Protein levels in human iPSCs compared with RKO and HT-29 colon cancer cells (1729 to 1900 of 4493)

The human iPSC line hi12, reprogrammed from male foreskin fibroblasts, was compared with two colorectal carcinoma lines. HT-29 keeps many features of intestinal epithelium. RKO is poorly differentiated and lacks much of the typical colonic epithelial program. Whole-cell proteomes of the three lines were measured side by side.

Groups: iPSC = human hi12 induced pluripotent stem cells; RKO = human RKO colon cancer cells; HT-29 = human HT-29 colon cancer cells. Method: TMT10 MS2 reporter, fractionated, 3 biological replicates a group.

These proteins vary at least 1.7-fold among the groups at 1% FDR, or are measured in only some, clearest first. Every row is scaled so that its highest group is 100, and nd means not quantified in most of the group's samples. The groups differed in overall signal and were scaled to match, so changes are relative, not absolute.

ICAM1 (Intercellular adhesion molecule 1): iPSC = 32, RKO = 100, HT-29 = 41; TEX10 (Testis-expressed protein 10): iPSC = 100, RKO = 68, HT-29 = 37; RRAS2 (Ras-related protein R-Ras2): iPSC = 100, RKO = 36, HT-29 = 42; RB1 (Retinoblastoma-associated protein): iPSC = 33, RKO = 84, HT-29 = 100; MLF1 (Myeloid leukemia factor 1): iPSC = 100, RKO = 25, HT-29 = 47; SGO2 (Shugoshin 2): iPSC = 60, RKO = 100, HT-29 = 30; SPDL1 (Protein Spindly): iPSC = 100, RKO = 35, HT-29 = 65; TYRO3 (Tyrosine-protein kinase receptor TYRO3): iPSC = 100, RKO = 15, HT-29 = 17; MDN1 (Midasin): iPSC = 100, RKO = 55, HT-29 = 37; TPM2 (Tropomyosin beta chain): iPSC = 100, RKO = 37, HT-29 = 46; MAP2 (Microtubule-associated protein 2): iPSC = 93, RKO = 100, HT-29 = 25; PRDX4 (Peroxiredoxin-4): iPSC = 46, RKO = 100, HT-29 = 34; TAMM41 (Phosphatidate cytidylyltransferase, mitochondrial): iPSC = 86, RKO = 100, HT-29 = 31; CADM4 (Cell adhesion molecule 4): iPSC = 100, RKO = 55, HT-29 = 28; ZNF773/ZNF419/ZNF594 (Zinc finger protein 773): iPSC = 45, RKO = 28, HT-29 = 100; POLR2H (DNA-directed RNA polymerases I, II, and III subunit RPABC3): iPSC = 49, RKO = 100, HT-29 = 30; ARFGEF2 (Brefeldin A-inhibited guanine nucleotide-exchange protein 2): iPSC = 49, RKO = 35, HT-29 = 100; PLCD3 (1-phosphatidylinositol 4,5-bisphosphate phosphodiesterase delta-3): iPSC = 25, RKO = 36, HT-29 = 100; KHK (Ketohexokinase): iPSC = 26, RKO = 100, HT-29 = 22; LYSMD1 (LysM and putative peptidoglycan-binding domain-containing protein 1): iPSC = 100, RKO = 57, HT-29 = 22; GGPS1 (Geranylgeranyl pyrophosphate synthase): iPSC = 58, RKO = 31, HT-29 = 100; MTIF2 (Translation initiation factor IF-2, mitochondrial): iPSC = 39, RKO = 100, HT-29 = 40; EVI5 (Ecotropic viral integration site 5 protein homolog): iPSC = 33, RKO = 100, HT-29 = 49; BTBD2 (BTB/POZ domain-containing protein 2): iPSC = 77, RKO = 100, HT-29 = 29; TAP2 (Antigen peptide transporter 2): iPSC = 29, RKO = 100, HT-29 = 29.
TM7SF2 (Delta(14)-sterol reductase TM7SF2): iPSC = 100, RKO = 27, HT-29 = 66; RNF5 (E3 ubiquitin-protein ligase RNF5): iPSC = 100, RKO = 34, HT-29 = 39; MSRA (Mitochondrial peptide methionine sulfoxide reductase): iPSC = 35, RKO = 100, HT-29 = 38; LASP1 (LIM and SH3 domain protein 1): iPSC = 46, RKO = 39, HT-29 = 100; FABP5 (Fatty acid-binding protein 5): iPSC = 56, RKO = 100, HT-29 = 36; MME (Neprilysin): iPSC = 100, RKO = 28, HT-29 = 75; CRYZL1 (Quinone oxidoreductase-like protein 1): iPSC = 46, RKO = 100, HT-29 = 30; PDLIM7 (PDZ and LIM domain protein 7): iPSC = 77, RKO = 100, HT-29 = 37; CMBL (Carboxymethylenebutenolidase homolog): iPSC = 35, RKO = 56, HT-29 = 100; DNPEP (Aspartyl aminopeptidase): iPSC = 35, RKO = 55, HT-29 = 100; ERAP2 (Endoplasmic reticulum aminopeptidase 2): iPSC = 23, RKO = 100, HT-29 = 99; NLN (Neurolysin, mitochondrial): iPSC = 100, RKO = 34, HT-29 = 43; CHD2 (Chromodomain-helicase-DNA-binding protein 2): iPSC = 100, RKO = 34, HT-29 = 96; OGFR (Opioid growth factor receptor): iPSC = 34, RKO = 65, HT-29 = 100; TNKS1BP1 (182 kDa tankyrase-1-binding protein): iPSC = 72, RKO = 38, HT-29 = 100; DBNDD1 (Dysbindin domain-containing protein 1): iPSC = 96, RKO = 100, HT-29 = 30; LUC7L (Putative RNA-binding protein Luc7-like 1): iPSC = 100, RKO = 68, HT-29 = 38; EGFL7 (Epidermal growth factor-like protein 7): iPSC = 43, RKO = 100, HT-29 = 28; DLGAP4 (Disks large-associated protein 4): iPSC = 75, RKO = 37, HT-29 = 100; CYP51A1 (Lanosterol 14-alpha demethylase): iPSC = 100, RKO = 59, HT-29 = 32; NMT2 (Glycylpeptide N-tetradecanoyltransferase 2): iPSC = 36, RKO = 100, HT-29 = 23; STX7 (Syntaxin-7): iPSC = 60, RKO = 33, HT-29 = 100; GGCT (Gamma-glutamylcyclotransferase): iPSC = 43, RKO = 36, HT-29 = 100; ENY2 (Transcription and mRNA export factor ENY2): iPSC = 89, RKO = 28, HT-29 = 100; MTHFSD (Methenyltetrahydrofolate synthase domain-containing protein): iPSC = 34, RKO = 100, HT-29 = 73.
HACD2 (Very-long-chain (3R)-3-hydroxyacyl-CoA dehydratase 2): iPSC = 34, RKO = 65, HT-29 = 100; KLC2 (Kinesin light chain 2): iPSC = 38, RKO = 100, HT-29 = 50; CHORDC1 (Cysteine and histidine-rich domain-containing protein 1): iPSC = 44, RKO = 100, HT-29 = 34; CTBP2 (C-terminal-binding protein 2): iPSC = 100, RKO = 35, HT-29 = 58; VPS51 (Vacuolar protein sorting-associated protein 51 homolog): iPSC = 53, RKO = 33, HT-29 = 100; AKAP13 (A-kinase anchor protein 13): iPSC = 69, RKO = 39, HT-29 = 100; MOCS2 (Molybdopterin synthase catalytic subunit): iPSC = 31, RKO = 81, HT-29 = 100; DPH6 (Diphthine--ammonia ligase): iPSC = 98, RKO = 30, HT-29 = 100; MAFF (Transcription factor MafF): iPSC = 27, RKO = 38, HT-29 = 100; PALLD (Palladin): iPSC = 95, RKO = 100, HT-29 = 36; TAX1BP1 (Tax1-binding protein 1): iPSC = 62, RKO = 36, HT-29 = 100; PRKAA1 (5'-AMP-activated protein kinase catalytic subunit alpha-1): iPSC = 37, RKO = 72, HT-29 = 100; C12orf57 (Protein C10): iPSC = 54, RKO = 100, HT-29 = 20; G2E3 (G2/M phase-specific E3 ubiquitin-protein ligase): iPSC = 100, RKO = 23, HT-29 = 23; TBC1D1 (TBC1 domain family member 1): iPSC = 71, RKO = 100, HT-29 = 30; SPECC1 (Cytospin-B): iPSC = 100, RKO = 50, HT-29 = 38; BAG4 (BAG family molecular chaperone regulator 4): iPSC = 100, RKO = 84, HT-29 = 31; SORBS2 (Sorbin and SH3 domain-containing protein 2): iPSC = 100, RKO = 23, HT-29 = 48; DSTYK (Dual serine/threonine and tyrosine protein kinase): iPSC = 54, RKO = 100, HT-29 = 26; SPG21 (Maspardin): iPSC = 35, RKO = 92, HT-29 = 100; RNF138 (E3 ubiquitin-protein ligase RNF138): iPSC = 100, RKO = 53, HT-29 = 31; EXOSC7 (Exosome complex component RRP42): iPSC = 46, RKO = 100, HT-29 = 32; ALMS1 (Centrosome-associated protein ALMS1): iPSC = 100, RKO = 37, HT-29 = 41; GMDS (GDP-mannose 4,6 dehydratase): iPSC = 46, RKO = 38, HT-29 = 100; SBSPON (Somatomedin-B and thrombospondin type-1 domain-containing protein): iPSC = 26, RKO = 40, HT-29 = 100.
CTSB (Cathepsin B): iPSC = 32, RKO = 100, HT-29 = 83; LPXN (Leupaxin): iPSC = 20, RKO = nd, HT-29 = 100; ARHGEF1 (Rho guanine nucleotide exchange factor 1): iPSC = 39, RKO = 54, HT-29 = 100; ZNF616 (Zinc finger protein 616): iPSC = 19, RKO = 100, HT-29 = 22; SLC4A2 (Anion exchange protein 2): iPSC = 34, RKO = 100, HT-29 = 79; ABRACL (Costars family protein ABRACL): iPSC = 100, RKO = 52, HT-29 = 34; ULBP3 (UL16-binding protein 3): iPSC = 17, RKO = 100, HT-29 = 79; ATOX1 (Copper transport protein ATOX1): iPSC = 23, RKO = 100, HT-29 = 23; NBEA (Neurobeachin): iPSC = 100, RKO = 25, HT-29 = 60; CXXC5 (CXXC-type zinc finger protein 5): iPSC = 100, RKO = 22, HT-29 = 87; LRRC8C (Volume-regulated anion channel subunit LRRC8C): iPSC = 31, RKO = 100, HT-29 = 60; CEP170 (Centrosomal protein of 170 kDa): iPSC = 100, RKO = 39, HT-29 = 65; LONP2 (Lon protease homolog 2, peroxisomal): iPSC = 35, RKO = 100, HT-29 = 41; COLGALT1 (Procollagen galactosyltransferase 1): iPSC = 38, RKO = 75, HT-29 = 100; ATP1B3 (Sodium/potassium-transporting ATPase subunit beta-3): iPSC = 72, RKO = 100, HT-29 = 35; MRPL32 (Large ribosomal subunit protein bL32m): iPSC = 37, RKO = 100, HT-29 = 30; ATP11B (Phospholipid-transporting ATPase IF): iPSC = 34, RKO = 46, HT-29 = 100; RHOG (Rho-related GTP-binding protein RhoG): iPSC = 38, RKO = 53, HT-29 = 100; PUS7 (Pseudouridylate synthase 7 homolog): iPSC = 100, RKO = 38, HT-29 = 81; OLA1 (Obg-like ATPase 1): iPSC = 38, RKO = 100, HT-29 = 53; UBAC2 (Ubiquitin-associated domain-containing protein 2): iPSC = 100, RKO = 59, HT-29 = 14; LETM1 (Mitochondrial proton/calcium exchanger protein): iPSC = 39, RKO = 100, HT-29 = 60; CD40 (Tumor necrosis factor receptor superfamily member 5): iPSC = 93, RKO = 100, HT-29 = 27; SHROOM3 (Protein Shroom3): iPSC = 82, RKO = 30, HT-29 = 100; PPID (Peptidyl-prolyl cis-trans isomerase D): iPSC = 48, RKO = 100, HT-29 = 39.
RTF2 (Replication termination factor 2): iPSC = 38, RKO = 62, HT-29 = 100; CDK5RAP2 (CDK5 regulatory subunit-associated protein 2): iPSC = 87, RKO = 37, HT-29 = 100; RAD18 (E3 ubiquitin-protein ligase RAD18): iPSC = 40, RKO = 100, HT-29 = 32; NTMT1 (N-terminal Xaa-Pro-Lys N-methyltransferase 1): iPSC = 38, RKO = 100, HT-29 = 36; SRFBP1 (Serum response factor-binding protein 1): iPSC = 39, RKO = 100, HT-29 = 37; ACTG1 (Actin, cytoplasmic 2): iPSC = 100, RKO = 26, HT-29 = 99; GTF3C3 (General transcription factor 3C polypeptide 3): iPSC = 68, RKO = 100, HT-29 = 37; ARRB2 (Beta-arrestin-2): iPSC = 36, RKO = 100, HT-29 = 22; DIPK2A (Divergent protein kinase domain 2A): iPSC = 100, RKO = 32, HT-29 = 84; SASS6 (Spindle assembly abnormal protein 6 homolog): iPSC = 81, RKO = 33, HT-29 = 100; ENOPH1 (Enolase-phosphatase E1): iPSC = 80, RKO = 31, HT-29 = 100; BZW2 (eIF5-mimic protein 1): iPSC = 36, RKO = 100, HT-29 = 59; NT5DC2 (5'-nucleotidase domain-containing protein 2): iPSC = 100, RKO = 51, HT-29 = 26; RLIG1 (RNA ligase 1): iPSC = 32, RKO = 100, HT-29 = 28; LPIN2 (Phosphatidate phosphatase LPIN2): iPSC = 59, RKO = 33, HT-29 = 100; ALDH4A1 (Delta-1-pyrroline-5-carboxylate dehydrogenase, mitochondrial): iPSC = 89, RKO = 40, HT-29 = 100; GYG1 (Glycogenin-1): iPSC = 28, RKO = 72, HT-29 = 100; RAD50 (DNA repair protein RAD50): iPSC = 70, RKO = 39, HT-29 = 100; SLC25A32 (Solute carrier family 25 member 32): iPSC = 26, RKO = 100, HT-29 = 32; SPCS1 (Signal peptidase complex subunit 1): iPSC = 32, RKO = 100, HT-29 = 28; PITRM1 (Presequence protease, mitochondrial): iPSC = 39, RKO = 66, HT-29 = 100; CORO1B (Coronin-1B): iPSC = 52, RKO = 40, HT-29 = 100; M0QYT0 (RRM domain-containing protein): iPSC = 56, RKO = 31, HT-29 = 100; BAIAP2L1 (BAR/IMD domain-containing adapter protein 2-like 1): iPSC = 40, RKO = 51, HT-29 = 100; PDZD8 (PDZ domain-containing protein 8): iPSC = 32, RKO = 34, HT-29 = 100.
MAD2L1 (Mitotic spindle assembly checkpoint protein MAD2A): iPSC = 49, RKO = 100, HT-29 = 36; WDR6 (tRNA (34-2'-O)-methyltransferase regulator WDR6): iPSC = 49, RKO = 100, HT-29 = 31; CLCC1 (Chloride channel CLIC-like protein 1): iPSC = 37, RKO = 100, HT-29 = 47; CASZ1 (Zinc finger protein castor homolog 1): iPSC = 38, RKO = 34, HT-29 = 100; CRYBG3 (Very large A-kinase anchor protein): iPSC = 40, RKO = 100, HT-29 = 72; KDM4A (Lysine-specific demethylase 4A): iPSC = 100, RKO = 40, HT-29 = 32; COMMD1 (COMM domain-containing protein 1): iPSC = 39, RKO = 100, HT-29 = 19; SNTA1 (Alpha-1-syntrophin): iPSC = 100, RKO = 43, HT-29 = 24; VWF (von Willebrand factor): iPSC = 54, RKO = 100, HT-29 = 25; FUCA2 (Plasma alpha-L-fucosidase): iPSC = 36, RKO = 100, HT-29 = 57; SURF4 (Surfeit locus protein 4): iPSC = 30, RKO = 100, HT-29 = 28; PPM1B (Protein phosphatase 1B): iPSC = 100, RKO = 41, HT-29 = 41; PHF20L1 (PHD finger protein 20-like protein 1): iPSC = 31, RKO = 100, HT-29 = 85; FHL3 (Four and a half LIM domains protein 3): iPSC = 100, RKO = 63, HT-29 = 32; BOD1L1 (Biorientation of chromosomes in cell division protein 1-like 1): iPSC = 100, RKO = 40, HT-29 = 83; MTARC1 (Mitochondrial amidoxime-reducing component 1): iPSC = 100, RKO = 28, HT-29 = 21; ABCD1 (ATP-binding cassette sub-family D member 1): iPSC = 29, RKO = 100, HT-29 = 40; CCDC25 (Coiled-coil domain-containing protein 25): iPSC = 56, RKO = 100, HT-29 = 38; TTC12 (Tetratricopeptide repeat protein 12): iPSC = 26, RKO = 100, HT-29 = 26; TRIM65 (E3 ubiquitin-protein ligase TRIM65): iPSC = 100, RKO = 32, HT-29 = 48; MAP7D3 (MAP7 domain-containing protein 3): iPSC = 100, RKO = 77, HT-29 = 40; MAN2A1 (Alpha-mannosidase 2): iPSC = 95, RKO = 35, HT-29 = 100; FSD1L (FSD1-like protein): iPSC = 23, RKO = 100, HT-29 = 57; TENM3 (Teneurin-3): iPSC = 100, RKO = 22, HT-29 = 29; TXNRD1 (Thioredoxin reductase 1, cytoplasmic): iPSC = 40, RKO = 70, HT-29 = 100.
ACSS2 (Acetyl-coenzyme A synthetase, cytoplasmic): iPSC = 100, RKO = 73, HT-29 = 33; NFKB2 (Nuclear factor NF-kappa-B p100 subunit): iPSC = 39, RKO = 100, HT-29 = 60; NFAT5 (Nuclear factor of activated T-cells 5): iPSC = 45, RKO = 100, HT-29 = 36; CLPB (Mitochondrial disaggregase): iPSC = 39, RKO = 100, HT-29 = 77; EXOC6 (Exocyst complex component 6): iPSC = 32, RKO = 100, HT-29 = 68; PHLPP1 (PH domain leucine-rich repeat-containing protein phosphatase 1): iPSC = 100, RKO = 27, HT-29 = 47; PANK1 (Pantothenate kinase 1): iPSC = 100, RKO = 12, HT-29 = 32; NUDC (Nuclear migration protein nudC): iPSC = 40, RKO = 100, HT-29 = 65; MARK3 (MAP/microtubule affinity-regulating kinase 3): iPSC = 52, RKO = 100, HT-29 = 31; NT5C3B (7-methylguanosine phosphate-specific 5'-nucleotidase): iPSC = 69, RKO = 100, HT-29 = 32; DPP7 (Dipeptidyl peptidase 2): iPSC = 20, RKO = 34, HT-29 = 100; GRPEL1 (GrpE protein homolog 1, mitochondrial): iPSC = 39, RKO = 100, HT-29 = 67; ZNF639 (Zinc finger protein 639): iPSC = 48, RKO = 100, HT-29 = 27; APLP2 (Amyloid beta precursor like protein 2): iPSC = 66, RKO = 38, HT-29 = 100; CASP8AP2 (CASP8-associated protein 2): iPSC = 100, RKO = 22, HT-29 = 95; OXSM (3-oxoacyl-[acyl-carrier-protein] synthase, mitochondrial): iPSC = 29, RKO = 100, HT-29 = 82; CTSD (Cathepsin D): iPSC = 65, RKO = 38, HT-29 = 100; DERL1 (Derlin-1): iPSC = 35, RKO = 66, HT-29 = 100; PRMT1 (Protein arginine N-methyltransferase 1): iPSC = 52, RKO = 100, HT-29 = 33; MEX3C (RNA-binding E3 ubiquitin-protein ligase MEX3C): iPSC = 100, RKO = 18, HT-29 = 30; CCAR2 (Cell cycle and apoptosis regulator protein 2): iPSC = 92, RKO = 100, HT-29 = 39; OXR1 (Oxidation resistance protein 1): iPSC = 34, RKO = 70, HT-29 = 100.